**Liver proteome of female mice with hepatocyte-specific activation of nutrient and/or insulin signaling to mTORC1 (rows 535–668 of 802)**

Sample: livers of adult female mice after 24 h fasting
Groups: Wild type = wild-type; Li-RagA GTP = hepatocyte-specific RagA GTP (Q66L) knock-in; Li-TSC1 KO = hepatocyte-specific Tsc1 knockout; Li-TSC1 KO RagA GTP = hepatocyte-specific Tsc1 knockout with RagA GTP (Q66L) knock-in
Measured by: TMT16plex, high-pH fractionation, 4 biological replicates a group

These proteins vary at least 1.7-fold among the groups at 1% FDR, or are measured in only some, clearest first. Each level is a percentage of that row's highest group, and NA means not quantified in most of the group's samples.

{"Symbol": "Gckr", "Wild type": 100, "Li-RagA GTP": 86, "Li-TSC1 KO": 97, "Li-TSC1 KO RagA GTP": 55}
{"Symbol": "Evl", "Wild type": 46, "Li-RagA GTP": 46, "Li-TSC1 KO": 56, "Li-TSC1 KO RagA GTP": 100}
{"Symbol": "Fgb", "Wild type": 69, "Li-RagA GTP": 55, "Li-TSC1 KO": 52, "Li-TSC1 KO RagA GTP": 100}
{"Symbol": "Tm7sf2", "Wild type": 90, "Li-RagA GTP": 100, "Li-TSC1 KO": 71, "Li-TSC1 KO RagA GTP": 53}
{"Symbol": "Iqgap1", "Wild type": 58, "Li-RagA GTP": 56, "Li-TSC1 KO": 65, "Li-TSC1 KO RagA GTP": 100}
{"Symbol": "Ggt5", "Wild type": 100, "Li-RagA GTP": 81, "Li-TSC1 KO": 78, "Li-TSC1 KO RagA GTP": 52}
{"Symbol": "Agl", "Wild type": 100, "Li-RagA GTP": 89, "Li-TSC1 KO": 81, "Li-TSC1 KO RagA GTP": 54}
{"Symbol": "Acadvl", "Wild type": 100, "Li-RagA GTP": 92, "Li-TSC1 KO": 81, "Li-TSC1 KO RagA GTP": 57}
{"Symbol": "Arhgef2", "Wild type": 54, "Li-RagA GTP": 54, "Li-TSC1 KO": 62, "Li-TSC1 KO RagA GTP": 100}
{"Symbol": "Abcb11", "Wild type": 91, "Li-RagA GTP": 100, "Li-TSC1 KO": 85, "Li-TSC1 KO RagA GTP": 55}
{"Symbol": "Tinagl1", "Wild type": 100, "Li-RagA GTP": 86, "Li-TSC1 KO": 89, "Li-TSC1 KO RagA GTP": 56}
{"Symbol": "Hgfac", "Wild type": 100, "Li-RagA GTP": 76, "Li-TSC1 KO": 80, "Li-TSC1 KO RagA GTP": 47}
{"Symbol": "Crat", "Wild type": 100, "Li-RagA GTP": 87, "Li-TSC1 KO": 67, "Li-TSC1 KO RagA GTP": 55}
{"Symbol": "Nhsl3", "Wild type": 59, "Li-RagA GTP": 57, "Li-TSC1 KO": 79, "Li-TSC1 KO RagA GTP": 100}
{"Symbol": "Cirbp", "Wild type": 45, "Li-RagA GTP": 50, "Li-TSC1 KO": 48, "Li-TSC1 KO RagA GTP": 100}
{"Symbol": "Phykpl", "Wild type": 100, "Li-RagA GTP": 80, "Li-TSC1 KO": 59, "Li-TSC1 KO RagA GTP": 57}
{"Symbol": "Anxa2", "Wild type": 58, "Li-RagA GTP": 55, "Li-TSC1 KO": 66, "Li-TSC1 KO RagA GTP": 100}
{"Symbol": "Nqo1", "Wild type": 56, "Li-RagA GTP": 70, "Li-TSC1 KO": 55, "Li-TSC1 KO RagA GTP": 100}
{"Symbol": "Pvr", "Wild type": 52, "Li-RagA GTP": 58, "Li-TSC1 KO": 67, "Li-TSC1 KO RagA GTP": 100}
{"Symbol": "Jchain", "Wild type": 60, "Li-RagA GTP": 59, "Li-TSC1 KO": 57, "Li-TSC1 KO RagA GTP": 100}
{"Symbol": "Limd2", "Wild type": 50, "Li-RagA GTP": 56, "Li-TSC1 KO": 69, "Li-TSC1 KO RagA GTP": 100}
{"Symbol": "Myh9", "Wild type": 58, "Li-RagA GTP": 57, "Li-TSC1 KO": 65, "Li-TSC1 KO RagA GTP": 100}
{"Symbol": "Tubb1", "Wild type": 100, "Li-RagA GTP": 76, "Li-TSC1 KO": 69, "Li-TSC1 KO RagA GTP": 53}
{"Symbol": "Tgfbi", "Wild type": 52, "Li-RagA GTP": 46, "Li-TSC1 KO": 68, "Li-TSC1 KO RagA GTP": 100}
{"Symbol": "Aldh1l2", "Wild type": 43, "Li-RagA GTP": 46, "Li-TSC1 KO": 43, "Li-TSC1 KO RagA GTP": 100}
{"Symbol": "Hsd17b2", "Wild type": 100, "Li-RagA GTP": 74, "Li-TSC1 KO": 58, "Li-TSC1 KO RagA GTP": 51}
{"Symbol": "Mbl2", "Wild type": 51, "Li-RagA GTP": 73, "Li-TSC1 KO": 63, "Li-TSC1 KO RagA GTP": 100}
{"Symbol": "Sult2a1", "Wild type": 94, "Li-RagA GTP": 100, "Li-TSC1 KO": 67, "Li-TSC1 KO RagA GTP": 32}
{"Symbol": "Gp1bb", "Wild type": 100, "Li-RagA GTP": 79, "Li-TSC1 KO": 65, "Li-TSC1 KO RagA GTP": 47}
{"Symbol": "Steap4", "Wild type": 65, "Li-RagA GTP": 58, "Li-TSC1 KO": 49, "Li-TSC1 KO RagA GTP": 100}
{"Symbol": "Mpeg1", "Wild type": 49, "Li-RagA GTP": 49, "Li-TSC1 KO": 55, "Li-TSC1 KO RagA GTP": 100}
{"Symbol": "Igkv19-93", "Wild type": 52, "Li-RagA GTP": 37, "Li-TSC1 KO": 61, "Li-TSC1 KO RagA GTP": 100}
{"Symbol": "Uap1l1", "Wild type": 60, "Li-RagA GTP": 57, "Li-TSC1 KO": 100, "Li-TSC1 KO RagA GTP": 96}
{"Symbol": "Oxct1", "Wild type": 57, "Li-RagA GTP": 56, "Li-TSC1 KO": 74, "Li-TSC1 KO RagA GTP": 100}
{"Symbol": "Rtp3", "Wild type": 51, "Li-RagA GTP": 48, "Li-TSC1 KO": 100, "Li-TSC1 KO RagA GTP": 90}
{"Symbol": "Rnf181", "Wild type": 54, "Li-RagA GTP": 65, "Li-TSC1 KO": 75, "Li-TSC1 KO RagA GTP": 100}
{"Symbol": "Rdh7", "Wild type": 100, "Li-RagA GTP": 95, "Li-TSC1 KO": 81, "Li-TSC1 KO RagA GTP": 55}
{"Symbol": "Cd74", "Wild type": 44, "Li-RagA GTP": 44, "Li-TSC1 KO": 63, "Li-TSC1 KO RagA GTP": 100}
{"Symbol": "Slc14a1", "Wild type": 100, "Li-RagA GTP": 82, "Li-TSC1 KO": 69, "Li-TSC1 KO RagA GTP": 53}
{"Symbol": "Tmem205", "Wild type": 100, "Li-RagA GTP": 98, "Li-TSC1 KO": 77, "Li-TSC1 KO RagA GTP": 55}
{"Symbol": "Bloc1s3", "Wild type": 57, "Li-RagA GTP": 55, "Li-TSC1 KO": 67, "Li-TSC1 KO RagA GTP": 100}
{"Symbol": "Elovl2", "Wild type": 80, "Li-RagA GTP": 96, "Li-TSC1 KO": 100, "Li-TSC1 KO RagA GTP": 50}
{"Symbol": "Ctsf", "Wild type": 100, "Li-RagA GTP": 93, "Li-TSC1 KO": 54, "Li-TSC1 KO RagA GTP": 59}
{"Symbol": "Mfap2", "Wild type": 50, "Li-RagA GTP": 58, "Li-TSC1 KO": 68, "Li-TSC1 KO RagA GTP": 100}
{"Symbol": "Ckb", "Wild type": 60, "Li-RagA GTP": 57, "Li-TSC1 KO": 79, "Li-TSC1 KO RagA GTP": 100}
{"Symbol": "Aebp1", "Wild type": 57, "Li-RagA GTP": 52, "Li-TSC1 KO": 57, "Li-TSC1 KO RagA GTP": 100}
{"Symbol": "Serpinb8", "Wild type": 64, "Li-RagA GTP": 57, "Li-TSC1 KO": 100, "Li-TSC1 KO RagA GTP": 63}
{"Symbol": "Myl6", "Wild type": 48, "Li-RagA GTP": 48, "Li-TSC1 KO": 49, "Li-TSC1 KO RagA GTP": 100}
{"Symbol": "Cyhr1", "Wild type": 100, "Li-RagA GTP": 88, "Li-TSC1 KO": 84, "Li-TSC1 KO RagA GTP": 57}
{"Symbol": "Comtd1", "Wild type": 54, "Li-RagA GTP": 57, "Li-TSC1 KO": 100, "Li-TSC1 KO RagA GTP": 88}
{"Symbol": "Ppp1r18", "Wild type": 60, "Li-RagA GTP": 56, "Li-TSC1 KO": 62, "Li-TSC1 KO RagA GTP": 100}
{"Symbol": "Smco4", "Wild type": 57, "Li-RagA GTP": 49, "Li-TSC1 KO": 54, "Li-TSC1 KO RagA GTP": 100}
{"Symbol": "Creb3l3", "Wild type": 100, "Li-RagA GTP": 78, "Li-TSC1 KO": 76, "Li-TSC1 KO RagA GTP": 53}
{"Symbol": "Mpc1", "Wild type": 96, "Li-RagA GTP": 100, "Li-TSC1 KO": 86, "Li-TSC1 KO RagA GTP": 54}
{"Symbol": "Gpx1", "Wild type": 99, "Li-RagA GTP": 100, "Li-TSC1 KO": 80, "Li-TSC1 KO RagA GTP": 54}
{"Symbol": "Bco2", "Wild type": 100, "Li-RagA GTP": 92, "Li-TSC1 KO": 69, "Li-TSC1 KO RagA GTP": 56}
{"Symbol": "Lifr", "Wild type": 100, "Li-RagA GTP": 81, "Li-TSC1 KO": 81, "Li-TSC1 KO RagA GTP": 52}
{"Symbol": "Rnase4", "Wild type": 54, "Li-RagA GTP": 67, "Li-TSC1 KO": 55, "Li-TSC1 KO RagA GTP": 100}
{"Symbol": "Aldh18a1", "Wild type": 56, "Li-RagA GTP": 57, "Li-TSC1 KO": 60, "Li-TSC1 KO RagA GTP": 100}
{"Symbol": "Plp2", "Wild type": 59, "Li-RagA GTP": 57, "Li-TSC1 KO": 64, "Li-TSC1 KO RagA GTP": 100}
{"Symbol": "Got1", "Wild type": 98, "Li-RagA GTP": 100, "Li-TSC1 KO": 89, "Li-TSC1 KO RagA GTP": 48}
{"Symbol": "Ttc7b", "Wild type": 100, "Li-RagA GTP": 97, "Li-TSC1 KO": 96, "Li-TSC1 KO RagA GTP": 58}
{"Symbol": "Acot11", "Wild type": 77, "Li-RagA GTP": 68, "Li-TSC1 KO": 100, "Li-TSC1 KO RagA GTP": 55}
{"Symbol": "Ptk7", "Wild type": 53, "Li-RagA GTP": 54, "Li-TSC1 KO": 59, "Li-TSC1 KO RagA GTP": 100}
{"Symbol": "Osbpl3", "Wild type": 56, "Li-RagA GTP": 55, "Li-TSC1 KO": 100, "Li-TSC1 KO RagA GTP": 99}
{"Symbol": "Lpin1", "Wild type": 100, "Li-RagA GTP": 100, "Li-TSC1 KO": 65, "Li-TSC1 KO RagA GTP": 43}
{"Symbol": "Hcls1", "Wild type": 53, "Li-RagA GTP": 52, "Li-TSC1 KO": 57, "Li-TSC1 KO RagA GTP": 100}
{"Symbol": "Cmbl", "Wild type": 100, "Li-RagA GTP": 88, "Li-TSC1 KO": 88, "Li-TSC1 KO RagA GTP": 51}
{"Symbol": "Pfkfb1", "Wild type": 94, "Li-RagA GTP": 79, "Li-TSC1 KO": 100, "Li-TSC1 KO RagA GTP": 55}
{"Symbol": "Mfge8", "Wild type": 61, "Li-RagA GTP": 57, "Li-TSC1 KO": 67, "Li-TSC1 KO RagA GTP": 100}
{"Symbol": "Orm1", "Wild type": 59, "Li-RagA GTP": 52, "Li-TSC1 KO": 49, "Li-TSC1 KO RagA GTP": 100}
{"Symbol": "Mgat5", "Wild type": 51, "Li-RagA GTP": 61, "Li-TSC1 KO": 53, "Li-TSC1 KO RagA GTP": 100}
{"Symbol": "Cyp2d22", "Wild type": 100, "Li-RagA GTP": 98, "Li-TSC1 KO": 84, "Li-TSC1 KO RagA GTP": 57}
{"Symbol": "Col6a4", "Wild type": 100, "Li-RagA GTP": 83, "Li-TSC1 KO": 76, "Li-TSC1 KO RagA GTP": 50}
{"Symbol": "Asgr1", "Wild type": 100, "Li-RagA GTP": 90, "Li-TSC1 KO": 82, "Li-TSC1 KO RagA GTP": 55}
{"Symbol": "Lum", "Wild type": 50, "Li-RagA GTP": 48, "Li-TSC1 KO": 56, "Li-TSC1 KO RagA GTP": 100}
{"Symbol": "Col18a1", "Wild type": 60, "Li-RagA GTP": 58, "Li-TSC1 KO": 78, "Li-TSC1 KO RagA GTP": 100}
{"Symbol": "Slc25a24", "Wild type": 53, "Li-RagA GTP": 51, "Li-TSC1 KO": 67, "Li-TSC1 KO RagA GTP": 100}
{"Symbol": "Hyal2", "Wild type": 100, "Li-RagA GTP": 97, "Li-TSC1 KO": 85, "Li-TSC1 KO RagA GTP": 54}
{"Symbol": "Lama2", "Wild type": 57, "Li-RagA GTP": 51, "Li-TSC1 KO": 72, "Li-TSC1 KO RagA GTP": 100}
{"Symbol": "Rbm5", "Wild type": 100, "Li-RagA GTP": 95, "Li-TSC1 KO": 82, "Li-TSC1 KO RagA GTP": 54}
{"Symbol": "Fem1b", "Wild type": 100, "Li-RagA GTP": 81, "Li-TSC1 KO": 66, "Li-TSC1 KO RagA GTP": 55}
{"Symbol": "Ncf2", "Wild type": 54, "Li-RagA GTP": 51, "Li-TSC1 KO": 57, "Li-TSC1 KO RagA GTP": 100}
{"Symbol": "Ftl1", "Wild type": 100, "Li-RagA GTP": 94, "Li-TSC1 KO": 82, "Li-TSC1 KO RagA GTP": 55}
{"Symbol": "Cd14", "Wild type": 67, "Li-RagA GTP": 60, "Li-TSC1 KO": 50, "Li-TSC1 KO RagA GTP": 100}
{"Symbol": "Reep6", "Wild type": 86, "Li-RagA GTP": 100, "Li-TSC1 KO": 70, "Li-TSC1 KO RagA GTP": 49}
{"Symbol": "Irs2", "Wild type": 100, "Li-RagA GTP": 83, "Li-TSC1 KO": 82, "Li-TSC1 KO RagA GTP": 52}
{"Symbol": "Colec12", "Wild type": 52, "Li-RagA GTP": 51, "Li-TSC1 KO": 60, "Li-TSC1 KO RagA GTP": 100}
{"Symbol": "Rap2b", "Wild type": 60, "Li-RagA GTP": 56, "Li-TSC1 KO": 61, "Li-TSC1 KO RagA GTP": 100}
{"Symbol": "Fabp4", "Wild type": 70, "Li-RagA GTP": 60, "Li-TSC1 KO": 56, "Li-TSC1 KO RagA GTP": 100}
{"Symbol": "Dcxr", "Wild type": 99, "Li-RagA GTP": 100, "Li-TSC1 KO": 74, "Li-TSC1 KO RagA GTP": 56}
{"Symbol": "Ncf4", "Wild type": 55, "Li-RagA GTP": 51, "Li-TSC1 KO": 52, "Li-TSC1 KO RagA GTP": 100}
{"Symbol": "Ncf1", "Wild type": 54, "Li-RagA GTP": 52, "Li-TSC1 KO": 57, "Li-TSC1 KO RagA GTP": 100}
{"Symbol": "Ly6c2/Ly6c1", "Wild type": 55, "Li-RagA GTP": 53, "Li-TSC1 KO": 54, "Li-TSC1 KO RagA GTP": 100}
{"Symbol": "Gprc6a", "Wild type": 69, "Li-RagA GTP": 100, "Li-TSC1 KO": 76, "Li-TSC1 KO RagA GTP": 40}
{"Symbol": "Elane", "Wild type": 53, "Li-RagA GTP": 51, "Li-TSC1 KO": 51, "Li-TSC1 KO RagA GTP": 100}
{"Symbol": "Timd4", "Wild type": 100, "Li-RagA GTP": 89, "Li-TSC1 KO": 79, "Li-TSC1 KO RagA GTP": 40}
{"Symbol": "Agxt", "Wild type": 75, "Li-RagA GTP": 100, "Li-TSC1 KO": 81, "Li-TSC1 KO RagA GTP": 52}
{"Symbol": "Fgg", "Wild type": 80, "Li-RagA GTP": 61, "Li-TSC1 KO": 57, "Li-TSC1 KO RagA GTP": 100}
{"Symbol": "Entpd8", "Wild type": 100, "Li-RagA GTP": 93, "Li-TSC1 KO": 95, "Li-TSC1 KO RagA GTP": 55}
{"Symbol": "Cyp2c67", "Wild type": 100, "Li-RagA GTP": 53, "Li-TSC1 KO": 55, "Li-TSC1 KO RagA GTP": 45}
{"Symbol": "Slco1b2", "Wild type": 100, "Li-RagA GTP": 83, "Li-TSC1 KO": 100, "Li-TSC1 KO RagA GTP": 56}
{"Symbol": "Ugt1a9", "Wild type": 98, "Li-RagA GTP": 100, "Li-TSC1 KO": 63, "Li-TSC1 KO RagA GTP": 48}
{"Symbol": "C8a", "Wild type": 64, "Li-RagA GTP": 55, "Li-TSC1 KO": 53, "Li-TSC1 KO RagA GTP": 100}
{"Symbol": "Gnptab", "Wild type": 53, "Li-RagA GTP": 60, "Li-TSC1 KO": 64, "Li-TSC1 KO RagA GTP": 100}
{"Symbol": "Itih5", "Wild type": 52, "Li-RagA GTP": 52, "Li-TSC1 KO": 83, "Li-TSC1 KO RagA GTP": 100}
{"Symbol": "Gga3", "Wild type": 62, "Li-RagA GTP": 56, "Li-TSC1 KO": 79, "Li-TSC1 KO RagA GTP": 100}
{"Symbol": "Ezh1/Ezh2", "Wild type": 99, "Li-RagA GTP": 100, "Li-TSC1 KO": 67, "Li-TSC1 KO RagA GTP": 52}
{"Symbol": "Col6a6", "Wild type": 47, "Li-RagA GTP": 47, "Li-TSC1 KO": 53, "Li-TSC1 KO RagA GTP": 100}
{"Symbol": "Fnip1", "Wild type": 73, "Li-RagA GTP": 59, "Li-TSC1 KO": 100, "Li-TSC1 KO RagA GTP": 57}
{"Symbol": "Cmc4", "Wild type": 58, "Li-RagA GTP": 57, "Li-TSC1 KO": 56, "Li-TSC1 KO RagA GTP": 100}
{"Symbol": "Pde8a", "Wild type": 96, "Li-RagA GTP": 100, "Li-TSC1 KO": 82, "Li-TSC1 KO RagA GTP": 57}
{"Symbol": "Marcksl1", "Wild type": 53, "Li-RagA GTP": 50, "Li-TSC1 KO": 65, "Li-TSC1 KO RagA GTP": 100}
{"Symbol": "Atox1", "Wild type": 57, "Li-RagA GTP": 52, "Li-TSC1 KO": 63, "Li-TSC1 KO RagA GTP": 100}
{"Symbol": "H2-Eb1", "Wild type": 42, "Li-RagA GTP": 42, "Li-TSC1 KO": 69, "Li-TSC1 KO RagA GTP": 100}
{"Symbol": "Clec3b", "Wild type": 100, "Li-RagA GTP": 67, "Li-TSC1 KO": 65, "Li-TSC1 KO RagA GTP": 55}
{"Symbol": "Etfrf1", "Wild type": 100, "Li-RagA GTP": 93, "Li-TSC1 KO": 71, "Li-TSC1 KO RagA GTP": 54}
{"Symbol": "Vps37b", "Wild type": 100, "Li-RagA GTP": 83, "Li-TSC1 KO": 69, "Li-TSC1 KO RagA GTP": 55}
{"Symbol": "Cygb", "Wild type": 64, "Li-RagA GTP": 58, "Li-TSC1 KO": 68, "Li-TSC1 KO RagA GTP": 100}
{"Symbol": "Ttn", "Wild type": 100, "Li-RagA GTP": 95, "Li-TSC1 KO": 89, "Li-TSC1 KO RagA GTP": 57}
{"Symbol": "Adipoq", "Wild type": 100, "Li-RagA GTP": 80, "Li-TSC1 KO": 74, "Li-TSC1 KO RagA GTP": 46}
{"Symbol": "Phgdh", "Wild type": 58, "Li-RagA GTP": 55, "Li-TSC1 KO": 61, "Li-TSC1 KO RagA GTP": 100}
{"Symbol": "Lgmn", "Wild type": 86, "Li-RagA GTP": 76, "Li-TSC1 KO": 56, "Li-TSC1 KO RagA GTP": 100}
{"Symbol": "Spats2l", "Wild type": 61, "Li-RagA GTP": 58, "Li-TSC1 KO": 59, "Li-TSC1 KO RagA GTP": 100}
{"Symbol": "Spon1", "Wild type": 57, "Li-RagA GTP": 60, "Li-TSC1 KO": 60, "Li-TSC1 KO RagA GTP": 100}
{"Symbol": "Arhgdib", "Wild type": 63, "Li-RagA GTP": 58, "Li-TSC1 KO": 65, "Li-TSC1 KO RagA GTP": 100}
{"Symbol": "Sparc", "Wild type": 61, "Li-RagA GTP": 56, "Li-TSC1 KO": 59, "Li-TSC1 KO RagA GTP": 100}
{"Symbol": "H2-Q4", "Wild type": 49, "Li-RagA GTP": 54, "Li-TSC1 KO": 62, "Li-TSC1 KO RagA GTP": 100}
{"Symbol": "Pycard", "Wild type": 58, "Li-RagA GTP": 56, "Li-TSC1 KO": 60, "Li-TSC1 KO RagA GTP": 100}
{"Symbol": "Npr3", "Wild type": 100, "Li-RagA GTP": 79, "Li-TSC1 KO": 54, "Li-TSC1 KO RagA GTP": 58}
{"Symbol": "Scp2", "Wild type": 99, "Li-RagA GTP": 91, "Li-TSC1 KO": 100, "Li-TSC1 KO RagA GTP": 55}
{"Symbol": "Ecel1", "Wild type": 66, "Li-RagA GTP": 49, "Li-TSC1 KO": 48, "Li-TSC1 KO RagA GTP": 100}
{"Symbol": "Parvb", "Wild type": 100, "Li-RagA GTP": 78, "Li-TSC1 KO": 75, "Li-TSC1 KO RagA GTP": 57}
{"Symbol": "Cd48", "Wild type": 58, "Li-RagA GTP": 50, "Li-TSC1 KO": 59, "Li-TSC1 KO RagA GTP": 100}